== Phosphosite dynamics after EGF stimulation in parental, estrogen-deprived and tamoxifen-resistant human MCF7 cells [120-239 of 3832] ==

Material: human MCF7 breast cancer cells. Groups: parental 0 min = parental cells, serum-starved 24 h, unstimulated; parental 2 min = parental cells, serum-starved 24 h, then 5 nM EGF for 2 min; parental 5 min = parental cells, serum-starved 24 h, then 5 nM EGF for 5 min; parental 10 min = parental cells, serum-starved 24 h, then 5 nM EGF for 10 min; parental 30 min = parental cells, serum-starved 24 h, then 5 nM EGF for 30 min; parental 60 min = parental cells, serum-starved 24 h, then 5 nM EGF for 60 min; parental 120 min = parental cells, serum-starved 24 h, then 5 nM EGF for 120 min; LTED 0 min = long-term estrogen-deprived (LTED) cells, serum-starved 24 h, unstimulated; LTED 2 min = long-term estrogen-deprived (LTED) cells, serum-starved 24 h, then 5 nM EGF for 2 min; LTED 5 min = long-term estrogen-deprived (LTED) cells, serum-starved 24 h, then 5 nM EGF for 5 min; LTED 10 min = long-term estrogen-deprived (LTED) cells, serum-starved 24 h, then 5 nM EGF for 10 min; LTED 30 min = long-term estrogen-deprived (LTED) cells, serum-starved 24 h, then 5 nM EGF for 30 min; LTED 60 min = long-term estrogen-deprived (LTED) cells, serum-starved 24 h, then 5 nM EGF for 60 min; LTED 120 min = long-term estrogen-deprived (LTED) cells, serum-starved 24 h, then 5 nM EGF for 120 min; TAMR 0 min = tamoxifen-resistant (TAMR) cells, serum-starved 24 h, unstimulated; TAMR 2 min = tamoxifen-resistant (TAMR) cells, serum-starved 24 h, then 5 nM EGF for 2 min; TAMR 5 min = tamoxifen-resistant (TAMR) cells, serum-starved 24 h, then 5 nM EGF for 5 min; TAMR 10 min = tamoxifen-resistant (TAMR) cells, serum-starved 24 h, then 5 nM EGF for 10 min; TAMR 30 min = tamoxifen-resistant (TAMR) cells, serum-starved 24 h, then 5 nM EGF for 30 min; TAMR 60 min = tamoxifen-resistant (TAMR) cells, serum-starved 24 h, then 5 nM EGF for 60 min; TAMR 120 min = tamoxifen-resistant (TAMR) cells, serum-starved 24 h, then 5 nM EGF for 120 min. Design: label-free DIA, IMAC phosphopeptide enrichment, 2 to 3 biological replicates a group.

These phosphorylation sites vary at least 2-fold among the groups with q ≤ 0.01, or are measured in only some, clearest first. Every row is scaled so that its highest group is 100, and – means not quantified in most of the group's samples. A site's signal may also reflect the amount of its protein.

gene,site,protein_id,protein_name,parental 0 min,parental 2 min,parental 5 min,parental 10 min,parental 30 min,parental 60 min,parental 120 min,LTED 0 min,LTED 2 min,LTED 5 min,LTED 10 min,LTED 30 min,LTED 60 min,LTED 120 min,TAMR 0 min,TAMR 2 min,TAMR 5 min,TAMR 10 min,TAMR 30 min,TAMR 60 min,TAMR 120 min
AFDN,S1799,P55196,Afadin,4,40,47,18,7,11,5,11,91,98,76,43,34,17,7,55,100,84,48,34,18
YBX1,S102,P67809,Y-box-binding protein 1,7,12,32,49,34,25,14,10,14,21,35,46,59,35,19,33,66,94,100,97,46
TBC1D9,S471,Q6ZT07,TBC1 domain family member 9,91,100,90,84,92,93,92,46,45,50,44,46,43,51,8,9,7,<1,8,4,10
TACC2,S2226,O95359,Transforming acidic coiled-coil-containing protein 2,100,78,60,68,79,84,84,10,13,7,9,10,10,11,10,3,6,3,6,5,5
SHTN1,S467,A0MZ66,Shootin-1,10,6,10,10,9,10,9,36,32,43,58,84,80,55,24,50,100,56,63,43,32
RTKN,S543,Q9BST9,Rhotekin,85,98,69,83,99,100,88,6,10,10,6,11,9,6,21,4,2,10,16,22,12
AHNAK,S4220,Q09666,Neuroblast differentiation-associated protein AHNAK,59,39,38,41,32,45,49,95,100,80,71,87,82,92,12,9,8,9,8,10,8
FLNA,S1630,P21333,Filamin-A,6,6,7,8,8,7,6,100,96,85,88,100,82,72,66,56,55,58,62,68,64
CRACDL,S92,Q6NV74,CRACD-like protein,97,93,88,78,94,88,100,21,20,21,16,21,18,19,–,6,–,5,–,–,5
SYNPO2,S226,Q9UMS6,Synaptopodin-2,100,96,86,71,91,89,83,–,–,–,–,2,–,<1,–,–,–,–,–,–,–
POLR1F,S60,Q3B726,DNA-directed RNA polymerase I subunit RPA43,14,16,16,14,14,13,12,83,100,91,83,97,77,81,9,10,9,9,10,–,9
PRKD1,S205,Q15139,Serine/threonine-protein kinase D1,44,36,35,42,40,45,49,98,93,89,91,88,94,100,8,2,–,11,11,7,14
GREB1,S1160,Q4ZG55,Protein GREB1,100,87,81,84,66,84,87,2,<1,<1,<1,<1,2,<1,–,–,–,–,–,–,–
DNMT1,S143,P26358,DNA (cytosine-5)-methyltransferase 1,7,9,12,27,25,15,10,10,10,24,49,58,41,18,17,41,59,66,100,78,41
RHPN2,S639,Q8IUC4,Rhophilin-2,7,6,5,6,3,5,6,6,5,7,5,5,6,4,59,100,85,39,39,38,35
AHNAK,T490,Q09666,Neuroblast differentiation-associated protein AHNAK,97,100,92,88,79,86,75,38,52,42,45,37,42,38,12,5,2,9,10,10,7
SLC26A2,S16,P50443,Sulfate transporter,81,84,81,96,100,81,80,8,4,5,5,6,6,–,12,9,6,7,6,7,8
HMGCS1,S495,Q01581,"Hydroxymethylglutaryl-CoA synthase, cytoplasmic",17,15,15,15,15,19,20,100,96,91,95,80,82,91,11,7,7,9,8,9,8
ZC3H11A,S290,O75152,Zinc finger CCCH domain-containing protein 11A,8,8,17,36,8,6,9,3,4,15,36,13,7,4,12,43,72,100,65,36,13
NEBL,S953,O76041,Nebulette,6,<1,29,42,27,17,9,21,31,71,100,92,92,42,–,13,38,65,47,45,22
RALGPS2,S296 and/or S308,Q86X27,Ras-specific guanine nucleotide-releasing factor RalGPS2,84,69,54,73,100,91,83,60,43,33,42,50,47,64,21,4,–,7,8,10,13
FAM83H,S881,Q6ZRV2,Protein FAM83H,98,100,95,95,94,97,98,80,74,71,73,76,75,80,20,15,17,18,16,18,17
ZNF703,S252,Q9H7S9,Zinc finger protein 703,95,100,92,91,85,94,95,30,19,28,29,27,29,32,–,–,–,<1,–,–,–
AHNAK,S216,Q09666,Neuroblast differentiation-associated protein AHNAK,84,84,98,97,88,100,36,24,34,37,39,21,35,37,4,1,2,5,5,4,4
AFDN,S1512,P55196,Afadin,88,83,79,94,100,86,85,57,58,43,73,66,49,65,26,3,3,33,26,26,23
FRMD4A,S604,Q9P2Q2,FERM domain-containing protein 4A,63,80,99,100,85,71,25,3,4,4,5,5,3,4,7,5,10,9,6,6,5
LAD1,S38,O00515,Ladinin-1,8,9,34,32,14,14,10,9,12,35,38,25,26,15,21,54,100,76,58,49,33
MAPK14,Y182,Q16539,Mitogen-activated protein kinase 14,9,9,17,11,7,5,6,8,7,16,10,9,7,8,59,100,90,75,44,42,40
AHNAK,S3054 and/or S3836,Q09666,Neuroblast differentiation-associated protein AHNAK,60,40,38,40,33,44,49,96,100,81,71,88,82,93,12,9,8,9,8,10,8
SPTAN1,S1031,Q13813,"Spectrin alpha chain, non-erythrocytic 1",100,27,29,56,45,53,66,33,18,10,9,27,18,20,16,<1,–,8,7,8,20
LEO1,S608,Q8WVC0,RNA polymerase-associated protein LEO1,9,7,6,–,6,6,–,100,93,88,80,74,78,90,–,–,–,–,–,–,–
NUCB2,S332,P80303,Nucleobindin-2,4,5,5,–,–,4,5,100,88,89,73,79,92,93,45,42,48,40,41,46,38
PLEKHH3,S506,Q7Z736,Pleckstrin homology domain-containing family H member 3,–,–,19,29,–,–,–,–,9,46,63,33,17,–,5,27,100,88,71,23,5
OSTF1,S213,Q92882,Osteoclast-stimulating factor 1,56,72,25,32,96,89,100,72,47,21,14,32,43,66,70,19,4,12,28,45,56
PLCD3,S105,Q8N3E9,"1-phosphatidylinositol 4,5-bisphosphate phosphodiesterase delta-3",90,91,87,80,91,100,79,8,8,8,8,8,9,9,13,17,11,15,12,13,15
ADD3,S42,Q9UEY8,Gamma-adducin,30,48,44,39,40,40,35,81,88,58,97,84,96,100,7,8,11,10,11,7,7
SORBS3,S545,O60504,Vinexin,23,35,30,30,32,30,25,60,78,89,75,100,97,90,7,8,11,13,13,12,10
ARHGAP5,S968,Q13017,Rho GTPase-activating protein 5,6,5,16,29,19,12,8,34,34,55,73,98,100,72,18,23,41,51,61,58,36
AKAP11,S448,Q9UKA4,A-kinase anchor protein 11,29,27,67,78,43,36,30,57,58,100,87,95,76,61,7,17,32,31,22,17,12
HMGCS1,T465 and/or Y466 and/or T471,Q01581,"Hydroxymethylglutaryl-CoA synthase, cytoplasmic",17,15,15,15,15,19,20,100,98,92,100,80,83,94,11,8,7,10,8,9,9
DTNB,S608,O60941,Dystrobrevin beta,100,74,57,73,76,97,89,51,43,41,42,43,44,67,10,–,–,4,6,4,17
TRPM7,S1477,Q96QT4,Transient receptor potential cation channel subfamily M member 7,–,–,3,2,3,3,2,89,100,61,76,72,94,47,3,2,4,3,3,2,2
CARMIL1,S1067,Q5VZK9,F-actin-uncapping protein LRRC16A,7,8,10,7,7,7,8,31,74,100,57,54,44,40,18,49,66,35,23,17,13
DENND4C,S1225,Q5VZ89,DENN domain-containing protein 4C,6,11,51,32,7,6,6,10,22,60,65,24,20,12,10,38,100,57,26,15,8
MTDH,S298,Q86UE4,Protein LYRIC,8,6,8,15,9,5,4,–,–,5,–,8,7,5,49,80,64,100,84,58,36
MYO5A,S1452,Q9Y4I1,Unconventional myosin-Va,4,5,–,2,–,3,2,94,89,97,77,100,74,72,–,6,–,4,4,2,4
GREB1,S1193,Q4ZG55,Protein GREB1,78,90,89,80,85,76,100,1,<1,2,1,1,2,<1,–,–,–,–,–,–,–
MYCBP2,S3090,O75592,E3 ubiquitin-protein ligase MYCBP2,5,12,22,21,5,5,4,7,12,28,34,15,12,7,41,97,100,58,63,41,23
CCDC28B,S46,Q9BUN5,Coiled-coil domain-containing protein 28B,98,86,72,81,93,100,84,12,9,5,6,9,6,11,12,4,4,9,10,11,18
ACSL3,S683,O95573,Fatty acid CoA ligase Acsl3,10,12,10,9,8,8,10,75,100,86,82,82,81,83,10,9,8,11,10,10,10
DMXL2,S1984,Q8TDJ6,DmX-like protein 2,12,13,13,13,12,12,12,100,93,89,77,85,89,100,5,5,6,5,5,5,5
BCL6,S404,P41182,B-cell lymphoma 6 protein,9,8,8,8,8,9,7,12,13,10,12,11,12,11,100,74,72,81,83,87,70
ZNF703,S78,Q9H7S9,Zinc finger protein 703,40,36,58,100,79,55,36,14,14,27,35,42,37,23,–,8,7,7,8,6,–
USP8,S153,P40818,Ubiquitin carboxyl-terminal hydrolase 8,7,5,8,–,7,7,8,100,86,65,54,68,76,86,–,–,–,–,–,–,–
DLC1,S526,Q96QB1,Rho GTPase-activating protein 7,100,95,77,77,80,77,86,13,7,4,4,2,8,11,42,12,10,14,11,22,28
SON,S2238,P18583,Protein SON,3,4,7,26,21,12,5,4,8,9,18,38,44,17,6,13,39,20,68,100,46
PLEKHF2,S226,Q9H8W4,Pleckstrin homology domain-containing family F member 2,–,4,15,–,–,–,–,9,70,100,51,22,20,10,17,51,82,55,42,24,21
SYNJ2,S1124,O15056,Synaptojanin-2,13,13,13,11,12,10,12,17,25,21,20,22,22,18,85,81,100,86,73,73,70
MOCS2,S20,O96007,Molybdopterin synthase catalytic subunit,89,95,100,99,79,87,66,6,7,7,8,9,9,8,3,6,7,7,7,6,5
LRRFIP2,S18,Q9Y608,Leucine-rich repeat flightless-interacting protein 2,7,8,11,10,7,6,6,47,45,72,86,72,83,50,24,55,100,56,54,49,27
RETREG3,S320,Q86VR2,Reticulophagy regulator 3,25,23,22,22,26,25,24,16,13,15,16,17,19,19,88,92,83,85,93,100,89
ASAP1,S839,Q9ULH1,"Arf-GAP with SH3 domain, ANK repeat and PH domain-containing protein 1",17,15,8,8,17,18,17,50,44,25,22,37,44,60,100,67,35,37,59,81,79
FAM83H,S903,Q6ZRV2,Protein FAM83H,94,70,91,87,90,100,89,89,80,79,80,90,80,94,17,17,20,17,19,13,14
BEGAIN,S246,Q9BUH8,Brain-enriched guanylate kinase-associated protein,91,100,95,89,99,96,90,80,70,75,70,73,66,88,9,8,12,6,12,9,12
SLC27A2,T577,O14975,Long-chain fatty acid transport protein 2,14,6,6,6,6,7,8,82,66,70,88,60,59,100,6,9,2,6,–,5,4
KCNK2,S348,O95069,Potassium channel subfamily K member 2,92,87,84,81,100,91,93,<1,–,8,–,6,–,7,31,32,25,21,22,26,20
TSC22D4,S279,Q9Y3Q8,TSC22 domain family protein 4,5,4,29,38,23,14,9,27,53,100,88,98,76,46,6,11,26,33,26,20,13
LRRC41,S276,Q15345,Leucine-rich repeat-containing protein 41,–,–,42,78,7,–,3,–,6,26,67,44,19,–,4,29,93,100,85,42,17
OXR1,S201,Q8N573,Oxidation resistance protein 1,–,5,84,71,5,3,–,4,13,100,78,27,20,6,–,19,83,48,23,9,3
DDX46,S199,Q7L014,Probable ATP-dependent RNA helicase DDX46,3,–,–,16,9,–,–,7,–,–,8,16,15,7,47,50,61,72,79,100,85
FUT8,S278,Q9BYC5,"Alpha-(1,6)-fucosyltransferase",–,–,–,–,–,–,–,100,97,100,93,97,99,90,5,8,10,4,5,7,7
GIGYF2,S242,Q6Y7W6,GRB10-interacting GYF protein 2,1,23,75,48,11,7,5,7,70,77,99,40,23,12,7,80,100,99,57,40,29
CRACDL,S113,Q6NV74,CRACD-like protein,100,96,86,91,91,98,99,22,16,23,10,23,19,17,8,3,–,8,–,–,–
MARCKS,S101,P29966,Myristoylated alanine-rich C-kinase substrate,5,5,9,11,10,9,6,24,30,41,53,77,100,77,1,1,3,3,5,6,5
TAGLN2,S163,P37802,Transgelin-2,4,–,–,4,–,–,–,10,9,9,7,12,8,8,100,70,61,75,68,82,82
NOS1AP,S266,O75052,Carboxyl-terminal PDZ ligand of neuronal nitric oxide synthase protein,73,100,92,93,98,83,70,7,6,7,8,8,7,7,–,–,–,–,–,–,–
DOK7,S419,Q18PE1,Protein Dok-7,100,61,51,88,56,56,57,4,–,3,2,4,2,3,–,–,–,–,–,–,–
AHNAK,S5739,Q09666,Neuroblast differentiation-associated protein AHNAK,100,71,52,53,78,96,81,61,62,38,37,47,59,72,17,10,5,6,10,14,13
ASS1,T219,P00966,Argininosuccinate synthase,100,80,74,83,69,97,67,11,11,9,10,9,12,12,4,3,3,4,4,4,4
KRTCAP3,S5,Q53RY4,Keratinocyte-associated protein 3,80,79,82,70,93,81,100,–,–,–,–,–,–,–,–,2,4,4,–,–,4
LAP3,S238,P28838,Cytosol aminopeptidase,15,5,12,18,18,4,12,100,91,91,73,90,94,82,38,43,41,47,49,58,54
FAM83H,S1025,Q6ZRV2,Protein FAM83H,–,13,100,27,5,4,–,3,22,87,62,27,23,5,–,8,42,33,11,10,–
SLCO4C1,S16,Q6ZQN7,Solute carrier organic anion transporter family member 4C1,95,43,48,75,49,77,100,18,33,16,12,16,9,23,2,1,8,2,2,4,2
ACIN1,S710,Q9UKV3,Apoptotic chromatin condensation inducer in the nucleus,10,10,18,46,30,16,12,14,15,37,67,60,45,24,29,57,100,97,96,82,43
AHNAK,S5782,Q09666,Neuroblast differentiation-associated protein AHNAK,100,84,47,23,51,77,85,75,52,29,20,21,28,46,20,10,4,2,3,5,14
MARCKS,S46,P29966,Myristoylated alanine-rich C-kinase substrate,53,51,47,44,36,42,43,99,98,100,96,90,99,96,3,2,–,3,4,4,3
NUCB1,S369,Q02818,Nucleobindin-1,7,4,6,5,–,6,1,51,53,51,56,45,43,48,82,72,100,66,83,84,81
AHNAK,S4130 and/or S4594,Q09666,Neuroblast differentiation-associated protein AHNAK,52,41,43,42,56,78,58,100,80,60,63,76,91,87,22,11,15,8,14,20,15
HSPB1,S26,P04792,Heat shock protein beta-1,–,–,–,–,–,–,–,–,–,–,100,34,<1,–,–,–,–,–,–,–,–
FAM83H,S892,Q6ZRV2,Protein FAM83H,100,82,84,87,87,91,86,77,77,73,67,78,75,81,24,19,23,19,20,20,20
HECTD1,S1772,Q9ULT8,E3 ubiquitin-protein ligase HECTD1,8,7,6,6,7,7,5,91,92,88,92,99,100,96,9,10,7,7,7,9,7
PJA1,T277,Q8NG27,E3 ubiquitin-protein ligase Praja-1,82,89,82,83,95,92,98,90,74,79,87,89,94,100,12,12,11,10,10,8,11
IRS1,S636,P35568,Insulin receptor substrate 1,34,57,100,91,40,40,35,7,12,19,17,11,12,7,11,16,26,20,15,10,10
ABCC5,S509,O15440,ATP-binding cassette sub-family C member 5,15,13,11,13,12,12,13,41,44,42,38,41,39,41,81,84,85,78,79,93,100
SCYL2,S677,Q6P3W7,SCY1-like protein 2,12,14,16,14,12,13,12,23,20,26,28,26,25,22,44,70,100,56,56,48,44
ZNF106,S937,Q9H2Y7,Zinc finger protein 106,100,93,83,89,92,95,88,13,4,4,25,5,11,22,20,12,21,16,12,4,2
CARMIL2,S1246,Q6F5E8,"Capping protein, Arp2/3 and myosin-I linker protein 2",11,10,10,10,10,11,9,20,18,15,17,19,22,22,88,61,60,77,90,88,100
EPPK1,S2718 and/or S3783 and/or S4317,P58107,Epiplakin,12,8,6,6,6,5,5,15,9,12,8,11,10,10,37,100,96,66,56,49,43
SERBP1,S330,Q8NC51,SERPINE1 mRNA-binding protein 1,9,9,7,7,7,7,6,12,7,7,5,5,7,5,14,96,100,15,19,18,13
MARCKS,T150,P29966,Myristoylated alanine-rich C-kinase substrate,39,40,37,34,31,38,35,93,100,92,90,77,86,87,4,2,3,3,3,3,4
TRPM7,S1476,Q96QT4,Transient receptor potential cation channel subfamily M member 7,–,–,6,5,6,5,4,82,97,100,85,91,90,91,5,4,8,6,6,4,5
ABLIM1,S431,O14639,Actin-binding LIM protein 1,71,90,81,62,100,93,75,5,8,8,7,8,5,6,12,9,9,10,6,5,7
FRMD6,S544,Q96NE9,FERM domain-containing protein 6,73,77,72,92,92,83,89,100,87,88,94,87,74,98,24,10,9,15,12,14,19
KIF22,S562,Q14807,Kinesin-like protein KIF22,–,–,8,39,6,3,–,18,26,38,92,100,52,24,10,24,33,64,100,73,31
MORC2,S739,Q9Y6X9,ATPase MORC2,4,6,56,100,19,8,6,8,8,37,55,41,27,11,8,53,89,92,65,42,22
GNAS,S532,Q5JWF2,Guanine nucleotide-binding protein G(s) subunit alpha isoforms XLas,26,8,27,10,2,1,–,83,95,67,100,93,94,56,57,38,41,41,45,56,39
ATG16L1,S287,Q676U5,Autophagy-related protein 16-1,7,6,22,14,5,6,6,39,50,100,93,58,48,35,20,35,53,21,18,31,12
TNS1,S1281,Q9HBL0,Tensin-1,74,79,45,81,80,100,56,2,–,–,2,–,–,–,7,3,–,–,–,5,–
USP15,Y492,Q9Y4E8,Ubiquitin carboxyl-terminal hydrolase 15,–,–,–,–,–,–,–,–,–,–,–,100,<1,–,–,–,–,–,–,–,–
PHLDB1,S563,Q86UU1,Pleckstrin homology-like domain family B member 1,78,71,66,62,77,78,100,19,16,16,23,14,21,26,6,3,5,4,4,5,–
TPD52L2,S96,O43399,Tumor protein D54,10,18,19,15,12,9,12,6,12,13,11,13,10,12,68,60,52,100,88,47,62
SIPA1L2,S1488,Q9P2F8,Signal-induced proliferation-associated 1-like protein 2,18,19,20,14,13,16,17,94,100,78,82,87,78,80,4,–,–,–,–,–,–
PTGER4,T221 and/or S222 and/or T225,P35408,Prostaglandin E2 receptor EP4 subtype,24,–,21,20,18,22,21,78,100,81,81,75,62,73,–,5,–,–,–,–,–
FAM110B,S301,Q8TC76,Protein FAM110B,15,13,12,15,16,15,15,94,91,79,75,83,100,95,29,29,37,29,33,27,34
TACC1,S276,O75410,Transforming acidic coiled-coil-containing protein 1,5,8,31,38,25,12,6,22,37,91,100,96,78,43,5,17,93,84,65,37,20
DTX3L,S532,Q8TDB6,E3 ubiquitin-protein ligase DTX3L,51,70,61,58,62,64,70,7,11,15,3,11,5,6,93,81,60,80,82,93,100
ANLN,S792,Q9NQW6,Anillin,–,–,–,2,4,2,2,5,–,8,2,6,–,5,93,62,31,90,84,100,73
PIEZO1,S1646,Q92508,Piezo-type mechanosensitive ion channel component 1,67,58,54,57,55,63,61,13,12,12,11,11,13,14,100,78,81,81,89,97,100
DGCR2,S381,P98153,Integral membrane protein DGCR2/IDD,4,5,41,42,10,7,5,6,9,39,54,33,21,7,5,39,100,96,54,20,13
PTPDC1,S438,A2A3K4,Protein tyrosine phosphatase domain-containing protein 1,7,21,66,69,39,23,14,17,36,68,74,66,57,35,8,54,100,73,57,37,25